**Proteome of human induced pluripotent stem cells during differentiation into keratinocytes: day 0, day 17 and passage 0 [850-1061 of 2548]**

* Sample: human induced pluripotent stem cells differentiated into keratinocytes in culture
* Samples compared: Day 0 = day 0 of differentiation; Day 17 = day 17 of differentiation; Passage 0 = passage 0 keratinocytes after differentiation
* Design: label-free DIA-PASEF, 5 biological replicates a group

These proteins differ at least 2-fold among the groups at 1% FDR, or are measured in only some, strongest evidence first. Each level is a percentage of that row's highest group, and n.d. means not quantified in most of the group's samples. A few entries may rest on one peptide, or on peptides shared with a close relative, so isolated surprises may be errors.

* PARP1, Poly [ADP-ribose] polymerase 1 | Day 0 = 100, Day 17 = 40, Passage 0 = 39
* POLR1A, DNA-directed RNA polymerase I subunit RPA1 | Day 0 = 100, Day 17 = 36, Passage 0 = 58
* CTSC, Dipeptidyl peptidase 1 | Day 0 = 88, Day 17 = 100, Passage 0 = 32
* ITGB5, Integrin beta-5 | Day 0 = 36, Day 17 = 66, Passage 0 = 100
* PLSCR3, Phospholipid scramblase 3 | Day 0 = 31, Day 17 = 100, Passage 0 = 72
* RAP1A, Ras-related protein Rap-1A | Day 0 = 27, Day 17 = 100, Passage 0 = 89
* MAN2B1, Lysosomal alpha-mannosidase | Day 0 = 35, Day 17 = 100, Passage 0 = 63
* EFR3A, Protein EFR3 homolog A | Day 0 = 33, Day 17 = 100, Passage 0 = 87
* GPR180, Integral membrane protein GPR180 | Day 0 = 25, Day 17 = 100, Passage 0 = 92
* KIF1A, Kinesin-like protein KIF1A | Day 0 = 100, Day 17 = 35, Passage 0 = 46
* HADHA, Trifunctional enzyme subunit alpha, mitochondrial | Day 0 = 34, Day 17 = 100, Passage 0 = 77
* CCDC50, Coiled-coil domain-containing protein 50 | Day 0 = 33, Day 17 = 66, Passage 0 = 100
* WDR75, WD repeat-containing protein 75 | Day 0 = 100, Day 17 = 38, Passage 0 = 45
* FBXW8, F-box/WD repeat-containing protein 8 | Day 0 = 32, Day 17 = 100, Passage 0 = 91
* ABHD12, Lysophosphatidylserine lipase ABHD12 | Day 0 = 48, Day 17 = 100, Passage 0 = 34
* DIAPH3, Protein diaphanous homolog 3 | Day 0 = 100, Day 17 = 32, Passage 0 = 66
* DNAJC2, DnaJ homolog subfamily C member 2 | Day 0 = 100, Day 17 = 36, Passage 0 = 44
* FMR1, Fragile X messenger ribonucleoprotein 1 | Day 0 = 29, Day 17 = 100, Passage 0 = 94
* SEC24C, Protein transport protein Sec24C | Day 0 = 38, Day 17 = 100, Passage 0 = 96
* GSTM2, Glutathione S-transferase Mu 2 | Day 0 = 33, Day 17 = 45, Passage 0 = 100
* FRMD8, FERM domain-containing protein 8 | Day 0 = 34, Day 17 = 52, Passage 0 = 100
* AKR7A2, Aflatoxin B1 aldehyde reductase member 2 | Day 0 = 33, Day 17 = 100, Passage 0 = 92
* PDP1, [Pyruvate dehydrogenase [acetyl-transferring]]-phosphatase 1, mitochondrial | Day 0 = 33, Day 17 = 100, Passage 0 = 63
* TGS1, Trimethylguanosine synthase | Day 0 = 100, Day 17 = 33, Passage 0 = 51
* STAT5B, Signal transducer and activator of transcription 5B | Day 0 = 100, Day 17 = 37, Passage 0 = 36
* PLD3, 5'-3' exonuclease PLD3 | Day 0 = 38, Day 17 = 100, Passage 0 = 97
* SLC2A1, Solute carrier family 2, facilitated glucose transporter member 1 | Day 0 = 31, Day 17 = 100, Passage 0 = 52
* ERBIN, Erbin | Day 0 = 36, Day 17 = 98, Passage 0 = 100
* ZHX2, Zinc fingers and homeoboxes protein 2 | Day 0 = 100, Day 17 = 32, Passage 0 = 58
* PIP4K2A, Phosphatidylinositol 5-phosphate 4-kinase type-2 alpha | Day 0 = 33, Day 17 = 100, Passage 0 = 53
* CNKSR1, Connector enhancer of kinase suppressor of ras 1 | Day 0 = 30, Day 17 = 100, Passage 0 = 67
* PDE3A, cGMP-inhibited 3',5'-cyclic phosphodiesterase 3A | Day 0 = 28, Day 17 = 61, Passage 0 = 100
* MALT1, Mucosa-associated lymphoid tissue lymphoma translocation protein 1 | Day 0 = 36, Day 17 = 45, Passage 0 = 100
* VPS13C, Intermembrane lipid transfer protein VPS13C | Day 0 = 36, Day 17 = 80, Passage 0 = 100
* KIF20A, Kinesin-like protein KIF20A | Day 0 = 100, Day 17 = 24, Passage 0 = 41
* CEP78, Centrosomal protein of 78 kDa | Day 0 = 100, Day 17 = 31, Passage 0 = 47
* HSPA4L, Heat shock 70 kDa protein 4L | Day 0 = 36, Day 17 = 92, Passage 0 = 100
* FHL3, Four and a half LIM domains protein 3 | Day 0 = 29, Day 17 = 62, Passage 0 = 100
* INSR, Insulin receptor | Day 0 = 100, Day 17 = 63, Passage 0 = 32
* PPFIBP1, Liprin-beta-1 | Day 0 = 39, Day 17 = 81, Passage 0 = 100
* ITPR2, Inositol 1,4,5-trisphosphate-gated calcium channel ITPR2 | Day 0 = 34, Day 17 = 100, Passage 0 = 64
* TRIM27, Zinc finger protein RFP | Day 0 = 100, Day 17 = 40, Passage 0 = 39
* LPP, Lipoma-preferred partner | Day 0 = 33, Day 17 = 56, Passage 0 = 100
* SLC12A4, Solute carrier family 12 member 4 | Day 0 = 32, Day 17 = 100, Passage 0 = 91
* FAR2, Fatty acyl-CoA reductase 2 | Day 0 = 100, Day 17 = 24, Passage 0 = 75
* CFAP97, Cilia- and flagella-associated protein 97 | Day 0 = 100, Day 17 = 32, Passage 0 = 42
* TUFT1, Tuftelin | Day 0 = 26, Day 17 = 55, Passage 0 = 100
* SLC30A1, Proton-coupled zinc antiporter SLC30A1 | Day 0 = 32, Day 17 = 100, Passage 0 = 70
* CPTP, Ceramide-1-phosphate transfer protein | Day 0 = 29, Day 17 = 70, Passage 0 = 100
* RPL7L1, Ribosomal protein uL30-like | Day 0 = 100, Day 17 = 31, Passage 0 = 55
* RFC5, Replication factor C subunit 5 | Day 0 = 100, Day 17 = 37, Passage 0 = 46
* FLNC, Filamin-C | Day 0 = 22, Day 17 = 100, Passage 0 = 78
* DUT, Deoxyuridine 5'-triphosphate nucleotidohydrolase, mitochondrial | Day 0 = 100, Day 17 = 29, Passage 0 = 46
* LSS, Lanosterol synthase | Day 0 = 33, Day 17 = 78, Passage 0 = 100
* SRC, Proto-oncogene tyrosine-protein kinase Src | Day 0 = 37, Day 17 = 87, Passage 0 = 100
* CHTF18, Chromosome transmission fidelity protein 18 homolog | Day 0 = 100, Day 17 = 37, Passage 0 = 51
* RBM28, RNA-binding protein 28 | Day 0 = 100, Day 17 = 37, Passage 0 = 44
* TSPAN14, Tetraspanin-14 | Day 0 = 25, Day 17 = 100, Passage 0 = 62
* CTH, Cystathionine gamma-lyase | Day 0 = 100, Day 17 = 47, Passage 0 = 24
* NOL6, Nucleolar protein 6 | Day 0 = 100, Day 17 = 36, Passage 0 = 48
* DNAJB6, DnaJ homolog subfamily B member 6 | Day 0 = 100, Day 17 = 31, Passage 0 = 61
* TRMT1, tRNA (guanine(26)-N(2))-dimethyltransferase | Day 0 = 100, Day 17 = 39, Passage 0 = 42
* NLE1, Notchless protein homolog 1 | Day 0 = 100, Day 17 = 36, Passage 0 = 42
* ACSL3, Fatty acid CoA ligase Acsl3 | Day 0 = 39, Day 17 = 88, Passage 0 = 100
* PVR, Poliovirus receptor | Day 0 = 21, Day 17 = 31, Passage 0 = 100
* LLGL2, LLGL scribble cell polarity complex component 2 | Day 0 = 68, Day 17 = 100, Passage 0 = 35
* IMP3, U3 small nucleolar ribonucleoprotein protein IMP3 | Day 0 = 100, Day 17 = 32, Passage 0 = 47
* NOLC1, Nucleolar and coiled-body phosphoprotein 1 | Day 0 = 100, Day 17 = 35, Passage 0 = 70
* IPO4, Importin-4 | Day 0 = 100, Day 17 = 37, Passage 0 = 49
* SLC11A2, Natural resistance-associated macrophage protein 2 | Day 0 = 32, Day 17 = 100, Passage 0 = 31
* ABI1, Abl interactor 1 | Day 0 = 36, Day 17 = 67, Passage 0 = 100
* TSR1, Pre-rRNA-processing protein TSR1 homolog | Day 0 = 100, Day 17 = 30, Passage 0 = 34
* VRK1, Serine/threonine-protein kinase VRK1 | Day 0 = 100, Day 17 = 39, Passage 0 = 56
* HDAC6, Protein deacetylase HDAC6 | Day 0 = 31, Day 17 = 100, Passage 0 = 95
* INF2, Inverted formin-2 | Day 0 = 35, Day 17 = 100, Passage 0 = 53
* EIF2AK2, Interferon-induced, double-stranded RNA-activated protein kinase | Day 0 = 40, Day 17 = 50, Passage 0 = 100
* VPS35, Vacuolar protein sorting-associated protein 35 | Day 0 = 40, Day 17 = 99, Passage 0 = 100
* RAP1GDS1, Rap1 GTPase-GDP dissociation stimulator 1 | Day 0 = 39, Day 17 = 74, Passage 0 = 100
* ZFAND5, AN1-type zinc finger protein 5 | Day 0 = 100, Day 17 = 39, Passage 0 = 28
* MPRIP, Myosin phosphatase Rho-interacting protein | Day 0 = 34, Day 17 = 100, Passage 0 = 69
* WDR46, WD repeat-containing protein 46 | Day 0 = 100, Day 17 = 35, Passage 0 = 49
* SFT2D2, Vesicle transport protein SFT2B | Day 0 = 26, Day 17 = 100, Passage 0 = 93
* SDK2, Protein sidekick-2 | Day 0 = 25, Day 17 = 100, Passage 0 = 95
* PCYOX1, Prenylcysteine oxidase 1 | Day 0 = 30, Day 17 = 100, Passage 0 = 44
* PTPRF, Receptor-type tyrosine-protein phosphatase F | Day 0 = 36, Day 17 = 100, Passage 0 = 96
* HECTD4, Probable E3 ubiquitin-protein ligase HECTD4 | Day 0 = 33, Day 17 = 100, Passage 0 = 76
* TMLHE, Trimethyllysine dioxygenase, mitochondrial | Day 0 = 34, Day 17 = 100, Passage 0 = 65
* CCDC186, Coiled-coil domain-containing protein 186 | Day 0 = 33, Day 17 = 100, Passage 0 = 85
* RRM1, Ribonucleoside-diphosphate reductase large subunit | Day 0 = 100, Day 17 = 33, Passage 0 = 79
* CYRIB, CYFIP-related Rac1 interactor B | Day 0 = 39, Day 17 = 77, Passage 0 = 100
* FTL, Ferritin light chain | Day 0 = 100, Day 17 = 55, Passage 0 = 12
* PCNP, PEST proteolytic signal-containing nuclear protein | Day 0 = 100, Day 17 = 24, Passage 0 = 87
* ACTR3, Actin-related protein 3 | Day 0 = 39, Day 17 = 98, Passage 0 = 100
* RAB12, Ras-related protein Rab-12 | Day 0 = 30, Day 17 = 100, Passage 0 = 77
* GDAP1, Ganglioside-induced differentiation-associated protein 1 | Day 0 = 100, Day 17 = 37, Passage 0 = 65
* NOL10, Nucleolar protein 10 | Day 0 = 100, Day 17 = 32, Passage 0 = 36
* DIPK2A, Divergent protein kinase domain 2A | Day 0 = 29, Day 17 = 100, Passage 0 = 72
* MOV10, Helicase MOV-10 | Day 0 = 38, Day 17 = 100, Passage 0 = 86
* CMTR2, Cap-specific mRNA (nucleoside-2'-O-)-methyltransferase 2 | Day 0 = 27, Day 17 = 100, Passage 0 = 95
* HK1, Hexokinase-1 | Day 0 = 36, Day 17 = 100, Passage 0 = 76
* CAPNS1, Calpain small subunit 1 | Day 0 = 23, Day 17 = 99, Passage 0 = 100
* TMEM231, Transmembrane protein 231 | Day 0 = 26, Day 17 = 100, Passage 0 = 36
* RPF1, Ribosome production factor 1 | Day 0 = 100, Day 17 = 38, Passage 0 = 46
* ZNFX1, NFX1-type zinc finger-containing protein 1 | Day 0 = 37, Day 17 = 52, Passage 0 = 100
* GUK1, Guanylate kinase | Day 0 = 29, Day 17 = 100, Passage 0 = 79
* NOL7, U3 small nucleolar RNA-associated protein NOL7 | Day 0 = 100, Day 17 = 33, Passage 0 = 56
* PANX1, Pannexin-1 | Day 0 = 32, Day 17 = 39, Passage 0 = 100
* TBC1D1, TBC1 domain family member 1 | Day 0 = 100, Day 17 = 95, Passage 0 = 35
* GTPBP4, GTP-binding protein 4 | Day 0 = 100, Day 17 = 39, Passage 0 = 54
* C11orf98, Uncharacterized protein C11orf98 | Day 0 = 100, Day 17 = 31, Passage 0 = 41
* ZMYM3, Zinc finger MYM-type protein 3 | Day 0 = 100, Day 17 = 37, Passage 0 = 36
* SMARCAD1, SWI/SNF-related matrix-associated actin-dependent regulator of chromatin subfamily A containing DEAD/H box 1 | Day 0 = 100, Day 17 = 36, Passage 0 = 41
* TOLLIP, Toll-interacting protein | Day 0 = 33, Day 17 = 100, Passage 0 = 96
* PRDX1, Peroxiredoxin-1 | Day 0 = 100, Day 17 = 43, Passage 0 = 29
* PKN2, Serine/threonine-protein kinase N2 | Day 0 = 42, Day 17 = 100, Passage 0 = 84
* CSTB, Cystatin-B | Day 0 = 31, Day 17 = 68, Passage 0 = 100
* TPM2, Tropomyosin beta chain | Day 0 = 31, Day 17 = 58, Passage 0 = 100
* ARF6, ADP-ribosylation factor 6 | Day 0 = 35, Day 17 = 100, Passage 0 = 61
* MGST3, Glutathione S-transferase 3, mitochondrial | Day 0 = 26, Day 17 = 100, Passage 0 = 73
* DYNC1LI2, Cytoplasmic dynein 1 light intermediate chain 2 | Day 0 = 38, Day 17 = 84, Passage 0 = 100
* SLC39A11, Zinc transporter ZIP11 | Day 0 = 28, Day 17 = 100, Passage 0 = 44
* SLC9A1, Sodium/hydrogen exchanger 1 | Day 0 = 28, Day 17 = 85, Passage 0 = 100
* TELO2, Telomere length regulation protein TEL2 homolog | Day 0 = 100, Day 17 = 37, Passage 0 = 53
* ZNF146, Zinc finger protein OZF | Day 0 = 100, Day 17 = 58, Passage 0 = 33
* DHX37, Probable ATP-dependent RNA helicase DHX37 | Day 0 = 100, Day 17 = 38, Passage 0 = 56
* PMS1, PMS1 protein homolog 1 | Day 0 = 100, Day 17 = 32, Passage 0 = 34
* CCM2, Cerebral cavernous malformations 2 protein | Day 0 = 27, Day 17 = 47, Passage 0 = 100
* COLGALT1, Procollagen galactosyltransferase 1 | Day 0 = 36, Day 17 = 76, Passage 0 = 100
* SAP30, Histone deacetylase complex subunit SAP30 | Day 0 = 100, Day 17 = 35, Passage 0 = 34
* UHRF1, E3 ubiquitin-protein ligase UHRF1 | Day 0 = 100, Day 17 = 26, Passage 0 = 47
* COL1A1, Collagen alpha-1(I) chain | Day 0 = 20, Day 17 = 100, Passage 0 = 39
* DDX56, Probable ATP-dependent RNA helicase DDX56 | Day 0 = 100, Day 17 = 38, Passage 0 = 58
* JAK1, Tyrosine-protein kinase JAK1 | Day 0 = 34, Day 17 = 100, Passage 0 = 94
* MINK1, Misshapen-like kinase 1 | Day 0 = 34, Day 17 = 73, Passage 0 = 100
* ACADVL, Very long-chain specific acyl-CoA dehydrogenase, mitochondrial | Day 0 = 29, Day 17 = 100, Passage 0 = 57
* BLOC1S3, Biogenesis of lysosome-related organelles complex 1 subunit 3 | Day 0 = 21, Day 17 = 100, Passage 0 = 73
* YTHDF2, YTH domain-containing family protein 2 | Day 0 = 100, Day 17 = 38, Passage 0 = 47
* ERO1A, ERO1-like protein alpha | Day 0 = 33, Day 17 = 100, Passage 0 = 94
* ANLN, Anillin | Day 0 = 100, Day 17 = 31, Passage 0 = 79
* RILPL1, RILP-like protein 1 | Day 0 = 26, Day 17 = 81, Passage 0 = 100
* CHML, Rab proteins geranylgeranyltransferase component A 2 | Day 0 = 100, Day 17 = 32, Passage 0 = 40
* STEAP3, Metalloreductase STEAP3 | Day 0 = 29, Day 17 = 100, Passage 0 = 34
* SERPINB8, Serpin B8 | Day 0 = 21, Day 17 = 99, Passage 0 = 100
* CNTN1, Contactin-1 | Day 0 = 29, Day 17 = 100, Passage 0 = 64
* DOP1B, Protein DOP1B | Day 0 = 36, Day 17 = 100, Passage 0 = 62
* NYNRIN, Protein NYNRIN | Day 0 = 38, Day 17 = 66, Passage 0 = 100
* MAPK3, Mitogen-activated protein kinase 3 | Day 0 = 42, Day 17 = 100, Passage 0 = 83
* UBASH3B, Ubiquitin-associated and SH3 domain-containing protein B | Day 0 = 22, Day 17 = 100, Passage 0 = 39
* SMAP, Small acidic protein | Day 0 = 100, Day 17 = 23, Passage 0 = 89
* ATL3, Atlastin-3 | Day 0 = 37, Day 17 = 100, Passage 0 = 88
* ASPH, Aspartyl/asparaginyl beta-hydroxylase | Day 0 = 35, Day 17 = 100, Passage 0 = 63
* SLC20A2, Sodium-dependent phosphate transporter 2 | Day 0 = 30, Day 17 = 76, Passage 0 = 100
* OSBPL7, Oxysterol-binding protein-related protein 7 | Day 0 = 33, Day 17 = 85, Passage 0 = 100
* PCGF2, Polycomb group RING finger protein 2 | Day 0 = 100, Day 17 = 38, Passage 0 = 36
* TUT1, Speckle targeted PIP5K1A-regulated poly(A) polymerase | Day 0 = 100, Day 17 = 33, Passage 0 = 43
* PACS1, Phosphofurin acidic cluster sorting protein 1 | Day 0 = 38, Day 17 = 81, Passage 0 = 100
* GIPC1, PDZ domain-containing protein GIPC1 | Day 0 = 35, Day 17 = 98, Passage 0 = 100
* ZFP36L1, mRNA decay activator protein ZFP36L1 | Day 0 = 34, Day 17 = 93, Passage 0 = 100
* RRP12, RRP12-like protein | Day 0 = 100, Day 17 = 38, Passage 0 = 48
* RNF2, E3 ubiquitin-protein ligase RING2 | Day 0 = 100, Day 17 = 37, Passage 0 = 37
* USP47, Ubiquitin carboxyl-terminal hydrolase 47 | Day 0 = 37, Day 17 = 100, Passage 0 = 81
* DBNL, Drebrin-like protein | Day 0 = 33, Day 17 = 85, Passage 0 = 100
* TAB3, TGF-beta-activated kinase 1 and MAP3K7-binding protein 3 | Day 0 = 29, Day 17 = 100, Passage 0 = 42
* ITPKC, Inositol-trisphosphate 3-kinase C | Day 0 = 30, Day 17 = 100, Passage 0 = 68
* MPP7, MAGUK p55 subfamily member 7 | Day 0 = 36, Day 17 = 100, Passage 0 = 78
* PRKAB1, 5'-AMP-activated protein kinase subunit beta-1 | Day 0 = 40, Day 17 = 100, Passage 0 = 83
* ELMO3, Engulfment and cell motility protein 3 | Day 0 = 31, Day 17 = 76, Passage 0 = 100
* ZC3H4, Zinc finger CCCH domain-containing protein 4 | Day 0 = 100, Day 17 = 32, Passage 0 = 80
* ITCH, E3 ubiquitin-protein ligase Itchy homolog | Day 0 = 42, Day 17 = 100, Passage 0 = 93
* PPCS, Phosphopantothenate--cysteine ligase | Day 0 = 29, Day 17 = 100, Passage 0 = 50
* SURF2, Surfeit locus protein 2 | Day 0 = 100, Day 17 = 31, Passage 0 = 47
* ZBTB7B, Zinc finger and BTB domain-containing protein 7B | Day 0 = 29, Day 17 = 95, Passage 0 = 100
* TBC1D10A, TBC1 domain family member 10A | Day 0 = 31, Day 17 = 100, Passage 0 = 86
* LSG1, Large subunit GTPase 1 homolog | Day 0 = 100, Day 17 = 41, Passage 0 = 56
* PLA2G15, Lysosomal phospholipase A and acyltransferase | Day 0 = 39, Day 17 = 100, Passage 0 = 52
* BRIX1, Ribosome biogenesis protein BRX1 homolog | Day 0 = 100, Day 17 = 41, Passage 0 = 49
* POLD2, DNA polymerase delta subunit 2 | Day 0 = 100, Day 17 = 35, Passage 0 = 51
* DAPK3, Death-associated protein kinase 3 | Day 0 = 32, Day 17 = 56, Passage 0 = 100
* HTRA2, Serine protease HTRA2, mitochondrial | Day 0 = 32, Day 17 = 100, Passage 0 = 69
* NACC1, Nucleus accumbens-associated protein 1 | Day 0 = 100, Day 17 = 40, Passage 0 = 27
* ACOT11, Acyl-coenzyme A thioesterase 11 | Day 0 = 29, Day 17 = 30, Passage 0 = 100
* SUN1, SUN domain-containing protein 1 | Day 0 = 39, Day 17 = 87, Passage 0 = 100
* HLA-A, HLA class I histocompatibility antigen, A alpha chain | Day 0 = 100, Day 17 = 35, Passage 0 = 91
* POLD3, DNA polymerase delta subunit 3 | Day 0 = 100, Day 17 = 37, Passage 0 = 34
* P4HB, Protein disulfide-isomerase | Day 0 = 37, Day 17 = 100, Passage 0 = 98
* EZR, Ezrin | Day 0 = 37, Day 17 = 100, Passage 0 = 38
* GLUL, Glutamine synthetase | Day 0 = 100, Day 17 = 64, Passage 0 = 33
* TPP1, Tripeptidyl-peptidase 1 | Day 0 = 37, Day 17 = 100, Passage 0 = 54
* NUF2, Kinetochore protein Nuf2 | Day 0 = 100, Day 17 = 35, Passage 0 = 36
* SLC38A10, Solute carrier family 38 member 10 | Day 0 = 20, Day 17 = 100, Passage 0 = 71
* PAK1IP1, p21-activated protein kinase-interacting protein 1 | Day 0 = 100, Day 17 = 38, Passage 0 = 57
* PIP4K2C, Phosphatidylinositol 5-phosphate 4-kinase type-2 gamma | Day 0 = 43, Day 17 = 100, Passage 0 = 98
* DHX40, Probable ATP-dependent RNA helicase DHX40 | Day 0 = 100, Day 17 = 39, Passage 0 = 43
* POLDIP3, Polymerase delta-interacting protein 3 | Day 0 = 100, Day 17 = 38, Passage 0 = 67
* FUCA2, Plasma alpha-L-fucosidase | Day 0 = 35, Day 17 = 100, Passage 0 = 37
* ITGB1, Integrin beta-1 | Day 0 = 37, Day 17 = 84, Passage 0 = 100
* METTL13, eEF1A lysine and N-terminal methyltransferase | Day 0 = 100, Day 17 = 37, Passage 0 = 53
* CTNND2, Catenin delta-2 | Day 0 = 29, Day 17 = 70, Passage 0 = 100
* SMARCA5, SWI/SNF-related matrix-associated actin-dependent regulator of chromatin subfamily A member 5 | Day 0 = 100, Day 17 = 42, Passage 0 = 39
* MTA1, Metastasis-associated protein MTA1 | Day 0 = 100, Day 17 = 41, Passage 0 = 47
* METTL1, tRNA (guanine-N(7)-)-methyltransferase | Day 0 = 100, Day 17 = 36, Passage 0 = 57
* RRM2, Ribonucleoside-diphosphate reductase subunit M2 | Day 0 = 100, Day 17 = 22, Passage 0 = 34
* RAI14, Ankycorbin | Day 0 = 40, Day 17 = 100, Passage 0 = 60
* TMED1, Transmembrane emp24 domain-containing protein 1 | Day 0 = 37, Day 17 = 100, Passage 0 = 48
* ENPP1, Ectonucleotide pyrophosphatase/phosphodiesterase family member 1 | Day 0 = 36, Day 17 = 53, Passage 0 = 100
* GAA, Lysosomal alpha-glucosidase | Day 0 = 32, Day 17 = 100, Passage 0 = 80
* SLC25A10, Mitochondrial dicarboxylate carrier | Day 0 = 37, Day 17 = 51, Passage 0 = 100
* CRABP2, Cellular retinoic acid-binding protein 2 | Day 0 = 24, Day 17 = 100, Passage 0 = 27
* ELF1, ETS-related transcription factor Elf-1 | Day 0 = 27, Day 17 = 62, Passage 0 = 100
* GPD2, Glycerol-3-phosphate dehydrogenase, mitochondrial | Day 0 = 48, Day 17 = 100, Passage 0 = 35
* TMX3, Protein disulfide-isomerase TMX3 | Day 0 = 32, Day 17 = 75, Passage 0 = 100
* PFKL, ATP-dependent 6-phosphofructokinase, liver type | Day 0 = 38, Day 17 = 100, Passage 0 = 78